== Protein partitioning between anion-exchange and heparin cation-exchange fractions of human thoracic aortic aneurysm extracts (rows 1–217 of 435) ==

Guanidine hydrochloride extracts of surgically removed aneurysmal ascending aorta were run on a diethylaminoethyl anion-exchange column to capture proteoglycans, which elute late in the salt gradient. Proteins that did not bind were then passed over heparin Sepharose. Heparin binds clusters of basic residues, and this step was meant to enrich proteases, protease inhibitors and secreted factors. The starting extract, the late anion-exchange peak and the heparin-bound peak were deglycosylated, digested with trypsin and compared by label-free mass spectrometry.

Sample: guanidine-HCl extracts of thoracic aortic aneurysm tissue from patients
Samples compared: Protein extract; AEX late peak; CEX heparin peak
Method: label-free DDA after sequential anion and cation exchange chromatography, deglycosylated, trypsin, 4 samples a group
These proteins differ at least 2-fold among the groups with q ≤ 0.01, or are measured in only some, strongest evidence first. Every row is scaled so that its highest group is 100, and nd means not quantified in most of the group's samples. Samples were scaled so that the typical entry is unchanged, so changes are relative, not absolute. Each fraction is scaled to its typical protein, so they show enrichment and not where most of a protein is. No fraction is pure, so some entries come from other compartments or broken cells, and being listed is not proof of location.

symbol	accession	description	Protein extract	AEX late peak	CEX heparin peak
APOH	P02749	Beta-2-glycoprotein 1	6	<1	100
DPT	Q07507	Dermatopontin	23	100	<1
DCN	P07585	Decorin	3	100	<1
CFH	P08603	Complement factor H	8	<1	100
IGFBP7	Q16270	Insulin-like growth factor-binding protein 7	6	<1	100
PPIB	P23284	Peptidyl-prolyl cis-trans isomerase B	5	1	100
SPARCL1	Q14515	SPARC-like protein 1	28	100	<1
AHNAK	Q09666	Neuroblast differentiation-associated protein AHNAK	17	1	100
PCOLCE	Q15113	Procollagen C-endopeptidase enhancer 1	6	1	100
SBDS	Q9Y3A5	Ribosome maturation protein SBDS	5	1	100
LUM	P51884	Lumican	8	100	2
STIP1	P31948	Stress-induced-phosphoprotein 1	88	2	100
SPECC1	Q5M775	Cytospin-B	3	100	2
BGN	P21810	Biglycan	5	100	2
FMOD	Q06828	Fibromodulin	7	100	2
CD44	P16070	CD44 antigen	18	100	3
LYZ	P61626	Lysozyme C	37	1	100
VIM	P08670	Vimentin	42	100	3
PPP1R12B	O60237	Protein phosphatase 1 regulatory subunit 12B	10	<1	100
HNRNPR	O43390	Heterogeneous nuclear ribonucleoprotein R	10	<1	100
EZR	P15311	Ezrin	5	2	100
CCN3	P48745	CCN family member 3	7	<1	100
PEBP1	P30086	Phosphatidylethanolamine-binding protein 1	100	3	22
UBE2V1	Q13404	Ubiquitin-conjugating enzyme E2 variant 1	100	5	2
FTH1	P02794	Ferritin heavy chain	67	100	3
LMNA	P02545	Prelamin-A/C	8	4	100
LTBP4	Q8N2S1	Latent-transforming growth factor beta-binding protein 4	51	100	5
MSN	P26038	Moesin	7	5	100
C8B	P07358	Complement component C8 beta chain	12	5	100
RARRES2	Q99969	Retinoic acid receptor responder protein 2	6	3	100
TAGLN	Q01995	Transgelin	100	6	5
SOD1	P00441	Superoxide dismutase [Cu-Zn]	100	3	3
CNN1	P51911	Calponin-1	52	6	100
HNRNPM	P52272	Heterogeneous nuclear ribonucleoprotein M	48	5	100
TF	P02787	Serotransferrin	100	5	8
P4HB	P07237	Protein disulfide-isomerase	100	48	3
VCAN	P13611	Versican core protein	75	100	5
FNDC1	Q4ZHG4	Fibronectin type III domain-containing protein 1	2	100	6
CFB	P00751	Complement factor B	34	8	100
UCHL1	P09936	Ubiquitin carboxyl-terminal hydrolase isozyme L1	100	8	6
SSR1	P43307	Translocon-associated protein subunit alpha	24	100	5
ACAN	P16112	Aggrecan core protein	62	100	6
SERPINA5	P05154	Plasma serine protease inhibitor	6	10	100
PDIA3	P30101	Protein disulfide-isomerase A3	36	6	100
ADAMTSL3	P82987	ADAMTS-like protein 3	9	2	100
SFRP4	Q6FHJ7	Secreted frizzled-related protein 4	7	4	100
OMD	Q99983	Osteomodulin	19	100	3
TXN	P10599	Thioredoxin	100	10	28
UBE2L3/UBE2L5	P68036	Ubiquitin-conjugating enzyme E2 L3	99	5	100
DLD	P09622	Dihydrolipoyl dehydrogenase, mitochondrial	13	100	5
TNXB	P22105	Tenascin-X	10	15	100
ALB	P02768	Albumin	100	9	9
GYG1	P46976	Glycogenin-1	100	10	6
COL18A1	P39060	Collagen alpha-1(XVIII) chain	10	10	100
APOA1	P02647	Apolipoprotein A-I	100	16	4
BLVRB	P30043	Flavin reductase (NADPH)	100	12	17
SYNCRIP	O60506	Heterogeneous nuclear ribonucleoprotein Q	17	3	100
NEXN	Q0ZGT2	Nexilin	93	100	9
ELAVL1	Q15717	ELAV-like protein 1	29	9	100
SMTN	P53814	Smoothelin	31	5	100
PFN1	P07737	Profilin-1	100	9	14
ARPC5	O15511	Actin-related protein 2/3 complex subunit 5	100	10	11
C11orf68	Q9H3H3	UPF0696 protein C11orf68	16	5	100
RPS12	P25398	Small ribosomal subunit protein eS12	94	12	100
LGALS3	P17931	Galectin-3	100	6	64
COL1A2	P08123	Collagen alpha-2(I) chain	45	8	100
HINT1	P49773	Adenosine 5'-monophosphoramidase HINT1	100	11	32
TAGLN2	P37802	Transgelin-2	100	12	8
IPO5	O00410	Importin-5	23	100	4
CANX	P27824	Calnexin	24	100	14
DUSP3	P51452	Dual specificity protein phosphatase 3	100	9	18
COL15A1	P39059	Collagen alpha-1(XV) chain	27	100	5
MAP4	P27816	Microtubule-associated protein 4	19	8	100
CSTB	P04080	Cystatin-B	100	9	64
GLG1	Q92896	Golgi apparatus protein 1	8	34	100
PARK7	Q99497	Parkinson disease protein 7	100	13	14
SCUBE3	Q8IX30	Signal peptide, CUB and EGF-like domain-containing protein 3	25	9	100
CKB	P12277	Creatine kinase B-type	100	43	10
CSPG4	Q6UVK1	Chondroitin sulfate proteoglycan 4	15	100	9
KIAA1671	Q9BY89	Uncharacterized protein KIAA1671	6	100	8
HNRNPA0	Q13151	Heterogeneous nuclear ribonucleoprotein A0	31	6	100
RNASE4	P34096	Ribonuclease 4	7	5	100
C8G	P07360	Complement component C8 gamma chain	17	13	100
PPM1A	P35813	Protein phosphatase 1A	64	100	12
FTL	P02792	Ferritin light chain	92	100	11
THBS1	P07996	Thrombospondin-1	15	16	100
CNN2	Q99439	Calponin-2	100	8	32
SPTA1	P02549	Spectrin alpha chain, erythrocytic 1	34	100	10
COTL1	Q14019	Coactosin-like protein	100	7	13
MST1	P26927	Hepatocyte growth factor-like protein	9	5	100
TTR	P02766	Transthyretin	100	10	11
ERC1	Q8IUD2	ELKS/Rab6-interacting/CAST family member 1	6	25	100
CCDC80	Q76M96	Coiled-coil domain-containing protein 80	6	5	100
CACNA2D1	P54289	Voltage-dependent calcium channel subunit alpha-2/delta-1	100	97	11
COL4A1	P02462	Collagen alpha-1(IV) chain	100	15	19
C8A	P07357	Complement component C8 alpha chain	14	14	100
DBN1	Q16643	Drebrin	100	99	9
JUP	P14923	Junction plakoglobin	5	100	6
KPNB1	Q14974	Importin subunit beta-1	40	100	12
COL4A2	P08572	Collagen alpha-2(IV) chain	100	15	22
MAMDC2	Q7Z304	MAM domain-containing protein 2	23	100	11
PCBP1	Q15365	Poly(rC)-binding protein 1	100	13	83
EEA1	Q15075	Early endosome antigen 1	18	12	100
HTRA1	Q92743	Serine protease HTRA1	21	12	100
LOXL1	Q08397	Lysyl oxidase homolog 1	100	9	52
TJP2	Q9UDY2	Tight junction protein 2	29	4	100
CD59	P13987	CD59 glycoprotein	100	17	8
CFL2	Q9Y281	Cofilin-2	100	14	34
CTTN	Q14247	Src substrate cortactin	51	100	8
SNX1	Q13596	Sorting nexin-1	77	100	14
ERP44	Q9BS26	Endoplasmic reticulum resident protein 44	100	52	10
C6	P13671	Complement component C6	100	13	41
VCP	P55072	Transitional endoplasmic reticulum ATPase	49	100	13
PDIA6	Q15084	Protein disulfide-isomerase A6	100	82	10
IGFBP5	P24593	Insulin-like growth factor-binding protein 5	6	11	100
HPX	P02790	Hemopexin	100	18	26
PSMD2	Q13200	26S proteasome non-ATPase regulatory subunit 2	40	100	12
HSPA5	P11021	Endoplasmic reticulum chaperone BiP	81	100	14
PPIA	P62937	Peptidyl-prolyl cis-trans isomerase A	100	13	24
NDUFA8	P51970	NADH dehydrogenase [ubiquinone] 1 alpha subcomplex subunit 8	8	9	100
MDH1	P40925	Malate dehydrogenase, cytoplasmic	37	13	100
SORBS3	O60504	Vinexin	100	11	36
ANXA1	P04083	Annexin A1	100	15	46
GSN	P06396	Gelsolin	50	19	100
C4BPA	P04003	C4b-binding protein alpha chain	13	24	100
GSTM2	P28161	Glutathione S-transferase Mu 2	100	26	14
ARCN1	P48444	Coatomer subunit delta	17	20	100
MPRIP	Q6WCQ1	Myosin phosphatase Rho-interacting protein	19	5	100
CALR	P27797	Calreticulin	100	81	21
HNRNPD	Q14103	Heterogeneous nuclear ribonucleoprotein D0	24	8	100
CALD1	Q05682	Caldesmon	28	17	100
NCL	P19338	Nucleolin	100	97	7
RPSA/RPSA2	P08865	Small ribosomal subunit protein uS2	57	100	14
PDE5A	O76074	cGMP-specific 3',5'-cyclic phosphodiesterase	35	100	16
EMILIN1	Q9Y6C2	EMILIN-1	34	100	10
EIF5A/EIF5A2/EIF5AL1	P63241	Eukaryotic translation initiation factor 5A-1	100	23	15
CFL1	P23528	Cofilin-1	100	18	82
KNG1	P01042	Kininogen-1	100	21	19
PDLIM3	Q53GG5	PDZ and LIM domain protein 3	91	22	100
ACTN4	O43707	Alpha-actinin-4	40	100	22
HMGB1/HMGB1P1	P09429	High mobility group protein B1	100	98	12
COL12A1	Q99715	Collagen alpha-1(XII) chain	16	28	100
APEX1	P27695	DNA repair nuclease/redox regulator APEX1	27	11	100
SSB	P05455	Lupus La protein	14	7	100
CD163	Q86VB7	Scavenger receptor cysteine-rich type 1 protein M130	20	13	100
PRDX1	Q06830	Peroxiredoxin-1	100	20	38
SERPINE2	P07093	Glia-derived nexin	20	15	100
AARS1	P49588	Alanine--tRNA ligase, cytoplasmic	40	100	13
PCBP2	Q15366	Poly(rC)-binding protein 2	100	15	80
APLP2	Q06481	Amyloid beta precursor like protein 2	17	100	38
F2	P00734	Prothrombin	100	39	22
SORBS2	O94875	Sorbin and SH3 domain-containing protein 2	63	7	100
LMOD1	P29536	Leiomodin-1	18	11	100
PDLIM2	Q96JY6	PDZ and LIM domain protein 2	67	25	100
BCAM	P50895	Basal cell adhesion molecule	48	100	14
NOTCH3	Q9UM47	Neurogenic locus notch homolog protein 3	32	100	14
KCTD12	Q96CX2	BTB/POZ domain-containing protein KCTD12	17	18	100
AIMP1	Q12904	Aminoacyl tRNA synthase complex-interacting multifunctional protein 1	9	26	100
COL14A1	Q05707	Collagen alpha-1(XIV) chain	23	50	100
MYL6	P60660	Myosin light polypeptide 6	96	100	20
PSMD1	Q99460	26S proteasome non-ATPase regulatory subunit 1	51	100	11
HRG	P04196	Histidine-rich glycoprotein	88	11	100
FBN1	P35555	Fibrillin-1	85	100	19
S100A11	P31949	Protein S100-A11	100	40	21
NID2	Q14112	Nidogen-2	44	100	21
PPP1R12A	O14974	Protein phosphatase 1 regulatory subunit 12A	17	9	100
APEH	P13798	Acylamino-acid-releasing enzyme	17	100	13
TES	Q9UGI8	Testin	45	22	100
CAV1	Q03135	Caveolin-1	100	94	13
NME2	P22392	Nucleoside diphosphate kinase B	100	20	63
APP	P05067	Amyloid-beta precursor protein	18	100	14
SUCLG1	P53597	Succinate--CoA ligase [ADP/GDP-forming] subunit alpha, mitochondrial	31	16	100
SORBS1	Q9BX66	Sorbin and SH3 domain-containing protein 1	100	21	42
NPM1	P06748	Nucleophosmin	50	100	21
TNFRSF11B	O00300	Tumor necrosis factor receptor superfamily member 11B	12	15	100
CTHRC1	Q96CG8	Collagen triple helix repeat-containing protein 1	31	11	100
UBA1	P22314	Ubiquitin-like modifier-activating enzyme 1	57	100	15
NHLRC2	Q8NBF2	NHL repeat-containing protein 2	89	100	18
SNX2	O60749	Sorting nexin-2	57	100	15
GFUS	Q13630	GDP-L-fucose synthase	21	66	100
MYL12B/MYL12A	O14950	Myosin regulatory light chain 12B	100	88	13
ACTN1	P12814	Alpha-actinin-1	44	100	30
SSC5D	A1L4H1	Soluble scavenger receptor cysteine-rich domain-containing protein SSC5D	58	18	100
FBLN1	P23142	Fibulin-1	40	100	21
SRPX2	O60687	Sushi repeat-containing protein SRPX2	11	100	22
TPI1	P60174	Triosephosphate isomerase	100	24	31
PRDX6	P30041	Peroxiredoxin-6	100	33	43
PSMB1	P20618	Proteasome subunit beta type-1	59	23	100
PSMA7/PSMA8	O14818	Proteasome subunit alpha type-7	26	23	100
SCRN1	Q12765	Secernin-1	69	100	22
MAP2K4	P45985	Dual specificity mitogen-activated protein kinase kinase 4	11	100	13
CYCS	P99999	Cytochrome c	22	16	100
GLO1	Q04760	Lactoylglutathione lyase	100	26	22
TXNDC5	Q8NBS9	Thioredoxin domain-containing protein 5	100	47	14
DCTN1	Q14203	Dynactin subunit 1	42	100	28
TUBA4A	P68366	Tubulin alpha-4A chain	46	100	16
SMOC2	Q9H3U7	SPARC-related modular calcium-binding protein 2	35	9	100
RALY	Q9UKM9	RNA-binding protein Raly	29	20	100
GLOD4	Q9HC38	Glyoxalase domain-containing protein 4	100	20	15
VPS4B	O75351	Vacuolar protein sorting-associated protein 4B	86	23	100
YWHAB	P31946	14-3-3 protein beta/alpha	73	100	24
SFN	P31947	14-3-3 protein sigma	24	100	17
UTRN	P46939	Utrophin	60	100	19
PCOLCE2	Q9UKZ9	Procollagen C-endopeptidase enhancer 2	17	22	100
NACA	E9PAV3	Nascent polypeptide-associated complex subunit alpha, muscle-specific form	51	100	14
GSR	P00390	Glutathione reductase, mitochondrial	31	21	100
S100A9	P06702	Protein S100-A9	10	100	17
PDLIM5	Q96HC4	PDZ and LIM domain protein 5	73	27	100
GGH	Q92820	Gamma-glutamyl hydrolase	19	18	100
F9	P00740	Coagulation factor IX	100	61	26
PACSIN2	Q9UNF0	Protein kinase C and casein kinase substrate in neurons protein 2	27	100	20
LGALS1	P09382	Galectin-1	100	29	35
PRDX3	P30048	Thioredoxin-dependent peroxide reductase, mitochondrial	100	22	24
C2	P06681	Complement C2	20	36	100
HNRNPL	P14866	Heterogeneous nuclear ribonucleoprotein L	54	15	100
USP5	P45974	Ubiquitin carboxyl-terminal hydrolase 5	61	100	29
WASL	O00401	Actin nucleation-promoting factor WASL	25	100	18

Decorin, lumican, biglycan and fibromodulin peak in the late anion-exchange fraction, together with dermatopontin and SPARC-like protein 1. The heparin peak gathers known heparin binders such as beta-2-glycoprotein 1, complement factor H, IGFBP7, procollagen C-endopeptidase enhancer, CCN3, cyclophilin B and lysozyme. It also collects intracellular proteins like AHNAK, ezrin, moesin and lamin A/C. Because the heparin column was loaded with the anion-exchange flow-through, the three groups are sequential fractions of one extract, and the values describe partitioning rather than tissue abundance.